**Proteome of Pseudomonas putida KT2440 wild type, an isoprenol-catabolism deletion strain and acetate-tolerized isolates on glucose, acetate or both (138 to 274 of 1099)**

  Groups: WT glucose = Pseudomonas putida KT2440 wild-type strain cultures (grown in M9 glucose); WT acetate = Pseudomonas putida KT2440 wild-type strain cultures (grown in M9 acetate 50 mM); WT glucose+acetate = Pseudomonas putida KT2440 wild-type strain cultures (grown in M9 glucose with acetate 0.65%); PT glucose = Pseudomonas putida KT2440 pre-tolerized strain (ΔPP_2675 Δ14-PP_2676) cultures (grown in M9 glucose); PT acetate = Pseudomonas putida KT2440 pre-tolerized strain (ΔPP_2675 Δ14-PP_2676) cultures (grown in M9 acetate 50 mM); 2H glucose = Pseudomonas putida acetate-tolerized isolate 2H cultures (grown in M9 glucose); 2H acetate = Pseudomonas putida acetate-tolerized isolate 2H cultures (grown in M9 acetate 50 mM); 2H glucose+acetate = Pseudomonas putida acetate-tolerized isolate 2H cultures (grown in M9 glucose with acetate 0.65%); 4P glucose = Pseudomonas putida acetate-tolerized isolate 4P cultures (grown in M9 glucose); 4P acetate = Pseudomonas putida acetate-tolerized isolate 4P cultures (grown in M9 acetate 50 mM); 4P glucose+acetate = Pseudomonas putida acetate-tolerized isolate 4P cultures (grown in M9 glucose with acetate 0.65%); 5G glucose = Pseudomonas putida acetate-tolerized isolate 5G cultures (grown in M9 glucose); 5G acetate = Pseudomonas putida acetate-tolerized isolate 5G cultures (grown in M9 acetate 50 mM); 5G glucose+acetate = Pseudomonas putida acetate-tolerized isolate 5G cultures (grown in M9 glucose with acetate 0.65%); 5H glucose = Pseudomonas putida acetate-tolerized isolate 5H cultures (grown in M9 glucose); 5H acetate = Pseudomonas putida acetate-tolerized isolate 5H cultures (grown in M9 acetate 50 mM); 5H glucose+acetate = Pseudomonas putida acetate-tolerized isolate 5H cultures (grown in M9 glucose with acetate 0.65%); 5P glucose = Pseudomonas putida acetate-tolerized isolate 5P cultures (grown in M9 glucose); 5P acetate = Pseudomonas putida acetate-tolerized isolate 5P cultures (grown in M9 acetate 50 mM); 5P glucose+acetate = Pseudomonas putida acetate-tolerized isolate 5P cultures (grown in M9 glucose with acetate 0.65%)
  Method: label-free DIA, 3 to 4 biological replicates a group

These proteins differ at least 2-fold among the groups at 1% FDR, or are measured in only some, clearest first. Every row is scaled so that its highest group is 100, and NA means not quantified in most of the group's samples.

gene	description	WT glucose	WT acetate	WT glucose+acetate	PT glucose	PT acetate	2H glucose	2H acetate	2H glucose+acetate	4P glucose	4P acetate	4P glucose+acetate	5G glucose	5G acetate	5G glucose+acetate	5H glucose	5H acetate	5H glucose+acetate	5P glucose	5P acetate	5P glucose+acetate
PP_1235	AhpC/TSA family protein	89	6	56	73	29	100	6	70	98	NA	59	59	16	55	52	20	76	43	NA	60
PP_3145	DUF3313 domain-containing protein	6	98	13	37	100	11	28	40	14	42	36	20	32	52	16	40	44	15	38	41
PP_3377	2-ketogluconate transporter, putative	34	NA	6	18	NA	84	NA	7	100	NA	NA	76	NA	NA	77	NA	NA	61	NA	7
PP_0885	Dipeptide ABC transporter, periplasmic peptide-binding protein	45	76	14	41	89	37	42	25	33	42	28	78	68	56	65	100	51	37	46	33
gloB	Hydroxyacylglutathione hydrolase	62	NA	2	96	72	78	3	73	99	1	50	89	7	83	100	69	76	75	31	72
aroF-2	Phospho-2-dehydro-3-deoxyheptonate aldolase	5	NA	65	8	3	5	98	31	4	32	38	25	33	11	17	17	29	4	100	51
glgX	Glycogen operon protein GlgX homolog	10	77	14	41	100	14	48	25	24	50	31	22	41	40	29	56	33	32	53	42
fpr	Ferredoxin--NADP reductase	97	27	66	75	22	86	37	63	85	39	58	100	50	56	90	42	57	86	30	53
PP_2928	Saccharopine dehydrogenase	77	27	72	56	35	83	48	48	100	52	45	90	57	31	87	58	32	89	48	39
trx-2	Thioredoxin	93	28	42	92	37	91	24	49	93	27	45	100	30	50	87	22	42	63	21	37
ssuD	Alkanesulfonate monooxygenase	8	NA	100	NA	NA	5	NA	57	NA	4	46	2	4	9	1	NA	6	4	NA	49
PP_5393	Metal-binding chaperone	53	NA	NA	62	30	82	3	4	95	15	4	100	NA	NA	93	NA	1	86	10	54
PP_4863	Branched-chain amino acid ABC transporter, ATP-binding protein	NA	100	NA	NA	54	4	56	NA	NA	50	NA	11	22	NA	12	42	NA	NA	56	1
PP_5395	N(4)-bis(aminopropyl)spermidine synthase C-terminal domain-containing protein	43	83	45	57	100	45	62	66	47	60	66	29	39	56	31	40	56	42	62	73
gltR-2	DNA-binding response regulator GltR	88	NA	11	65	NA	100	NA	12	71	NA	9	91	NA	6	99	NA	5	94	NA	10
rpsU	Small ribosomal subunit protein bS21	87	39	60	70	32	99	53	57	100	52	59	91	74	54	92	77	55	97	48	59
PP_3699	Uncharacterized protein	83	NA	34	71	NA	68	15	53	82	24	68	21	6	10	19	13	18	100	8	58
PP_5007	Polyhydroxyalkanoate granule-associated protein GA2	20	100	23	41	74	22	45	29	22	45	38	31	52	45	38	58	50	25	46	48
PP_3692	RecF/RecN/SMC N-terminal domain-containing protein	9	85	40	17	100	10	82	38	13	97	38	NA	NA	5	NA	6	8	15	65	36
PP_1794	DUF4214 domain-containing protein	74	20	49	62	29	98	44	31	100	48	24	65	43	16	63	44	16	95	47	28
PP_3904	Uncharacterized protein	69	77	53	97	100	65	61	74	50	61	75	24	26	40	23	26	36	54	52	68
glgP	Alpha-1,4 glucan phosphorylase	14	92	24	47	100	17	53	58	17	45	59	29	47	65	28	52	64	15	34	55
PP_0428	HIT family protein	82	15	42	100	53	83	28	58	80	44	69	94	62	86	94	52	83	76	18	70
oprQ	Outer membrane protein OprE3	30	100	18	48	61	64	68	30	37	62	28	54	42	18	48	50	20	45	67	29
dsbG	Thiol:disulfide interchange protein DsbG	3	100	6	4	8	5	19	3	4	6	4	5	4	4	4	NA	5	4	7	6
pedE	Quinoprotein alcohol dehydrogenase PedE	28	NA	8	21	27	100	28	NA	66	30	NA	65	58	15	25	45	1	96	38	2
PP_4034	N-carbamoyl-beta-alanine amidohydrolase, putative	21	100	20	29	72	36	51	33	32	42	28	79	83	68	76	79	68	39	45	42
PP_3232	Acetyltransferase, GNAT family	13	7	46	21	8	18	27	78	17	23	87	19	30	100	21	24	92	20	8	90
PP_1635	DNA-binding response regulator	14	27	56	20	28	16	35	69	10	36	66	31	62	100	28	53	94	25	35	78
PP_1695	Sodium-solute symporter/sensory box histidine kinase/response regulator, putative	8	20	48	9	29	8	50	61	9	75	94	9	60	80	12	100	98	7	35	78
PP_3088	ImpA N-terminal domain-containing protein	11	18	7	3	4	5	NA	14	8	2	17	85	83	97	87	64	100	NA	NA	5
eutC	Ethanolamine ammonia-lyase small subunit	8	95	12	15	100	8	40	42	11	23	58	13	15	53	18	13	60	11	40	44
PP_0985	Cold-shock domain family protein	63	100	19	67	69	42	16	20	27	21	16	32	13	20	29	11	14	22	17	12
paaH	3-hydroxybutyryl-CoA dehydrogenase	17	83	29	52	100	36	64	63	43	67	74	70	77	89	66	75	86	38	67	73
PP_3134	Conserved domain protein	4	100	13	32	72	23	45	35	28	38	38	27	33	30	26	26	31	20	44	52
ptxS	HTH-type transcriptional regulator PtxS	72	15	37	74	29	81	20	41	74	20	42	100	19	31	97	22	28	76	19	51
fpvA	Outer membrane ferripyoverdine receptor	21	100	19	21	49	37	77	30	27	69	35	32	40	31	31	40	32	30	76	22
crp	Catabolite gene activator Crp	6	13	26	NA	NA	21	17	24	24	NA	31	77	100	76	78	81	86	NA	NA	22
PP_1726	ABC transporter, periplasmic binding protein	16	100	5	61	100	22	11	28	23	25	34	79	80	63	54	46	60	28	14	43
betB	Betaine aldehyde dehydrogenase	25	15	48	50	63	35	37	63	40	43	80	29	50	100	31	60	95	41	39	80
PP_2422	Alkyl hydroperoxide reductase AhpD	NA	69	5	37	100	13	25	33	9	33	44	29	24	64	17	25	49	6	26	35
PP_4881	Iron ABC transporter, periplasmic iron-binding protein, putative	84	9	17	71	28	81	19	73	73	18	69	84	76	97	78	53	100	73	26	71
PP_0282	Amino acid ABC transporter, periplasmic amino acid-binding protein	69	75	3	44	38	91	18	3	53	18	13	100	60	16	87	35	14	53	18	25
fadAx	3-ketoacyl-CoA thiolase	8	100	10	36	77	8	44	25	8	48	14	12	55	46	15	55	54	5	44	20
mmsA-1	Methylmalonate-semialdehyde dehydrogenase	26	95	50	37	73	33	94	53	29	97	42	14	67	39	17	76	42	25	100	34
pcaB	3-carboxy-cis,cis-muconate cycloisomerase	11	45	46	16	35	18	41	35	7	40	75	9	48	77	13	51	89	12	28	100
copA	Copper resistance protein A	33	32	7	73	53	40	27	13	34	25	11	95	20	13	100	14	13	55	31	16
PP_0396	UPF0229 protein PP_0396	17	100	37	49	88	26	59	54	24	55	50	33	33	48	36	40	57	28	59	55
PP_0154	Acetyl-CoA hydrolase/transferase family protein	13	24	99	10	25	12	66	80	11	60	86	11	76	100	10	77	98	11	63	88
PP_3768	Shikimate 5-dehydrogenase/quinate 5-dehydrogenase family protein	43	11	51	59	30	48	21	69	48	22	87	60	39	96	57	31	100	46	20	80
rpoS	RNA polymerase sigma factor RpoS	41	87	51	66	100	33	79	55	36	69	41	22	43	38	28	40	36	37	75	31
phaA	Poly(3-hydroxyalkanoate) polymerase 1	18	100	29	34	86	18	43	38	31	34	32	26	36	41	22	40	37	26	36	33
rplW	Large ribosomal subunit protein uL23	92	30	90	69	41	100	72	60	86	68	56	100	87	52	93	80	50	89	75	61
PP_1389	Oxaloacetate decarboxylase	66	53	20	92	100	53	63	28	68	70	22	34	70	29	37	74	17	63	54	18
PP_1071	Amino acid ABC transporter, periplasmic amino acid-binding protein	93	100	27	54	82	87	45	23	67	58	20	99	78	25	92	64	24	78	53	37
PP_3288	Universal stress protein family	14	34	41	37	25	16	25	74	18	23	77	18	20	64	24	27	59	19	23	100
PP_3691	DNA helicase-related protein	28	53	53	52	61	46	95	71	58	100	77	18	52	56	21	68	54	58	65	76
PP_0224	Monooxygenase, DszC family	NA	NA	100	NA	NA	NA	NA	62	NA	NA	51	NA	NA	3	NA	NA	NA	4	NA	50
PP_2942	Response regulator	5	100	24	16	69	7	31	36	NA	48	34	NA	18	42	NA	19	33	3	30	66
PP_1893	Acyl-CoA dehydrogenase, putative	14	100	24	36	86	29	60	54	31	60	51	27	52	54	30	75	56	27	45	60
hpf	Ribosome hibernation promoting factor	79	19	63	100	42	74	33	77	73	34	80	59	41	85	56	29	79	69	29	60
PP_5044	GTP-binding protein TypA/BipA	89	47	84	67	38	99	73	61	96	69	58	100	78	43	97	82	46	99	72	58
efp	Elongation factor P	100	22	57	78	33	82	36	56	76	43	62	91	71	69	88	56	63	88	30	64
mupP	N-acetylmuramic acid 6-phosphate phosphatase	100	4	52	67	39	68	28	89	77	31	69	72	75	98	73	52	87	79	14	58
sdhB	Succinate dehydrogenase, iron-sulfur protein	48	76	75	32	59	44	82	77	44	83	91	38	91	87	41	100	86	43	84	97
PP_0766	DUF1329 domain-containing protein	30	88	20	64	100	53	42	33	40	44	32	57	66	57	52	64	48	44	43	49
PP_3431	ThiJ/PfpI family protein	25	88	3	41	56	13	12	70	15	74	74	18	93	100	13	81	95	27	60	96
PP_3415	Transcriptional regulator, LacI family	66	7	90	73	6	57	22	80	67	17	100	69	30	99	80	17	96	83	18	89
PP_2187	Universal stress protein family	40	30	94	45	36	23	34	98	25	39	100	25	35	85	23	37	79	29	29	99
PP_0596	Beta-alanine--pyruvate transaminase	30	86	32	34	100	32	67	57	25	70	31	20	43	37	23	40	30	24	84	31
PP_0258	LysM domain protein	14	93	21	48	100	47	65	61	53	64	57	51	60	66	45	66	63	37	36	50
PP_0763	Medium-chain-fatty-acid CoA ligase	10	100	16	29	53	7	60	24	9	51	44	19	47	32	17	15	56	12	41	64
PP_0173	Transcriptional factor-related protein	68	72	90	64	69	63	61	78	55	60	100	NA	NA	2	NA	NA	3	67	63	91
thiE	Thiamine-phosphate synthase	38	15	65	67	10	21	13	84	20	7	75	100	56	92	71	10	89	22	12	53
PP_3754	Beta-ketothiolase	24	82	24	59	100	40	57	66	44	54	63	61	69	85	61	69	85	43	55	69
PP_4872	UPF0313 protein PP_4872	52	NA	55	32	NA	69	25	49	98	49	35	95	78	26	79	100	6	80	44	40
arcB	Ornithine carbamoyltransferase, catabolic	42	100	96	30	43	36	58	79	37	53	78	46	67	86	45	66	90	33	48	89
PP_1128	OmpA family protein	76	6	22	87	12	89	34	NA	72	17	10	100	51	NA	78	61	NA	81	30	NA
PP_3804	Metal ABC transporter substrate-binding protein	38	95	51	12	57	31	92	68	25	100	79	28	69	63	32	59	67	33	93	44
PP_1478	Xenobiotic reductase, putative	27	100	42	37	67	27	42	46	26	44	46	36	39	50	32	37	48	29	49	55
pilH	Type IV pili response regulator PilH	89	14	11	100	17	62	12	30	44	12	23	79	14	49	43	12	34	28	7	16
deaD	ATP-dependent RNA helicase DeaD	96	46	92	56	34	95	62	63	100	61	58	99	71	51	100	71	49	91	63	64
sdhA	Succinate dehydrogenase flavoprotein subunit	41	70	74	31	52	37	79	83	40	72	84	40	85	90	38	97	100	37	75	83
PP_3800	Periplasmic protein	31	100	67	7	71	20	63	45	25	73	26	7	13	35	11	32	27	8	69	14
ccoP-1	Cbb3-type cytochrome c oxidase subunit	62	41	100	40	47	42	80	96	49	61	82	17	35	79	23	30	79	35	73	71
PP_1014	Aldose-ketose isomerase	55	12	48	83	12	65	22	71	69	24	75	84	45	100	70	38	98	64	15	63
PP_1070	Amino acid ABC transporter, permease protein	29	100	33	28	81	31	67	31	30	59	12	22	39	4	33	45	8	37	65	18
PP_0725	TPR domain protein	27	47	48	42	58	23	92	72	19	52	59	17	43	100	25	40	57	19	59	86
PP_0864	Ornithine decarboxylase, putative	77	50	64	51	33	87	68	41	100	71	42	93	79	30	98	76	36	94	72	42
PP_0545	Aldehyde dehydrogenase family protein	25	100	37	27	62	30	51	40	33	43	37	30	43	39	29	41	42	29	48	38
PP_1876	ATP/GTP-binding protein of the AAA+ family	22	90	65	30	40	21	98	61	18	91	80	34	86	76	33	92	75	33	100	77
PP_1400	Dicarboxylate MFS transporter	82	NA	6	58	65	83	67	4	100	73	NA	45	66	NA	52	67	NA	90	75	7
PP_4154	ThrB family protein/aminotransferase, class III	42	58	32	1	54	2	80	55	37	63	53	14	100	48	71	99	46	16	23	13
PP_2648	Universal stress protein family	48	57	100	45	38	34	72	90	34	59	90	31	57	84	33	65	84	34	59	96
PP_1313	Transcriptional regulator, AraC family	43	100	4	11	64	43	70	NA	62	71	NA	88	77	NA	97	39	NA	38	85	15
PP_5229	DUF484 family protein	69	64	90	59	70	29	71	69	44	44	100	10	10	16	3	4	16	49	55	44
cmk	Cytidylate kinase	92	10	64	83	27	86	18	58	82	27	63	100	59	76	92	41	70	77	14	57
nuoG	NADH-quinone oxidoreductase subunit G	49	41	84	38	52	48	68	90	59	66	90	43	87	100	43	95	96	50	65	97
PP_1617	Esterase, putative	31	16	37	73	62	18	36	60	28	43	83	14	48	100	18	29	100	21	25	67
pvdE	Pyoverdine ABC export system, permease/ATP-binding protein	28	99	59	NA	12	5	100	50	7	88	53	10	26	11	14	30	24	9	85	12
PP_1658	Nucleoprotein/polynucleotide-associated enzyme	100	26	79	46	17	48	34	81	43	54	71	19	19	11	10	10	10	100	31	86
PP_0203	Tabtoxinine-beta-lactam limiting dipeptidase, putative	24	17	20	50	20	19	22	53	15	30	62	44	62	99	43	50	100	23	19	79
tolC	Agglutination protein	23	72	27	39	54	34	50	37	27	51	44	63	89	97	58	81	100	32	63	49
PP_3234	Heat shock protein, HSP20 family	43	45	78	30	13	8	29	83	10	18	87	17	22	72	20	15	62	27	25	100
PP_4988	Type IV pili sensor histidine kinase/response regulator, PilL/ChpA fusion protein	26	14	45	26	53	37	72	89	32	91	66	7	61	62	8	100	50	25	54	51
PP_3569	Quinate dehydrogenase (Pyrroloquinoline-quinone), putative	3	37	16	16	100	22	41	39	10	22	21	8	25	37	15	62	36	17	34	30
PP_3166	Catechol 1,2-dioxygenase	NA	NA	NA	9	NA	5	NA	NA	8	7	NA	61	82	17	87	100	31	15	NA	17
aceF	Acetyltransferase component of pyruvate dehydrogenase complex	100	49	50	79	37	94	37	49	96	36	48	74	47	42	77	53	47	96	38	55
PP_4904	Motility protein, MotB family	21	100	36	51	95	50	63	52	32	81	51	NA	9	8	11	NA	10	32	45	49
PP_2484	Transcriptional regulator, ArsR family	89	NA	NA	100	NA	78	11	19	90	10	60	90	12	62	69	16	58	79	NA	74
ppiB	Peptidyl-prolyl cis-trans isomerase	79	24	48	97	33	100	32	51	83	33	62	91	44	68	90	33	60	85	29	67
metY	O-acetylhomoserine sulfhydrylase	60	85	69	86	100	50	74	70	47	68	84	28	47	69	41	46	67	49	66	90
rpmD	Large ribosomal subunit protein uL30	75	17	78	64	13	100	46	57	94	37	49	87	67	44	83	81	41	85	27	48
braC	Branched-chain amino acid ABC transporter, periplasmic amino acid-binding protein	88	95	22	64	99	92	46	22	85	58	21	100	65	38	95	57	30	77	40	36
PP_0998	DUF5064 domain-containing protein	71	35	78	56	44	64	23	90	59	30	94	75	51	100	74	27	99	64	14	99
hemK	Release factor glutamine methyltransferase	72	9	9	57	6	68	6	16	70	7	8	70	100	8	69	11	8	66	10	13
PP_0914	GGDEF domain protein	44	84	53	85	87	67	71	86	65	90	100	11	14	11	10	19	21	82	93	91
malQ	4-alpha-glucanotransferase	15	66	18	35	100	16	35	29	23	37	38	14	32	34	17	31	33	18	40	48
selB	Selenocysteine-specific translation elongation factor	10	64	49	31	76	22	56	85	23	56	100	12	24	59	17	45	68	26	46	87
PP_1081	Glutaredoxin	87	28	34	88	32	58	16	45	72	15	36	95	37	52	100	22	48	50	14	30
cstA	Carbon starvation protein CstA	22	82	30	39	100	55	59	31	49	54	28	37	46	15	39	46	14	61	59	33
fruB	Phosphotransferase system, fructose-specific EI/HPr/EIIA components	64	42	21	66	39	75	27	27	90	28	44	62	16	33	100	43	49	70	8	32
pcaD	3-oxoadipate enol-lactone hydrolase	25	NA	28	31	20	26	23	51	27	21	65	36	26	100	25	33	84	14	12	68
cspA-2	Cold shock protein CspA	99	100	40	49	37	69	18	32	37	21	25	40	19	30	37	15	23	35	17	19
PP_0580	MaoC domain protein	NA	100	4	6	53	NA	5	5	NA	7	6	NA	3	7	2	19	6	NA	3	6
glgA	Glycogen synthase	7	94	8	48	100	NA	47	28	NA	39	37	5	10	17	NA	17	22	27	48	31
PP_0913	Imelysin-like domain-containing protein	45	87	39	51	100	45	65	34	48	60	31	49	44	34	48	42	39	44	64	28
PP_4053	Glycosyl hydrolase, putative	9	71	9	31	100	10	37	31	5	34	25	10	26	22	9	33	21	8	43	47
PP_4447	DUF4297 domain-containing protein	12	98	34	24	35	21	97	80	33	100	80	NA	7	7	NA	NA	17	11	93	60
lpdV	Dihydrolipoyl dehydrogenase	10	100	NA	10	13	8	19	NA	14	16	13	72	70	66	72	59	59	5	11	8
lsfA	Antioxidant protein LsfA	53	21	100	34	30	31	40	93	44	40	84	51	54	62	52	53	59	46	31	76
fumC	Fumarate hydratase class II	29	84	34	55	100	28	46	50	30	47	55	37	48	63	37	43	63	31	58	58
gltD	Glutamate synthase, small subunit	79	44	89	69	37	88	49	69	100	51	60	86	58	63	90	58	62	88	52	61
PP_0799	Porin, putative	13	50	18	10	13	22	72	52	19	66	56	20	100	50	21	85	63	18	47	74
PP_3638	Acyl-CoA dehydrogenase, putative	28	95	51	50	94	22	54	80	19	71	97	39	49	89	47	46	100	24	66	76
aceE	Pyruvate dehydrogenase E1 component	85	42	47	71	37	89	34	46	100	33	40	68	43	40	69	49	40	92	37	46
ahpC	Alkyl hydroperoxide reductase, C subunit	70	38	46	100	39	72	34	40	70	26	28	91	21	42	87	25	31	79	26	34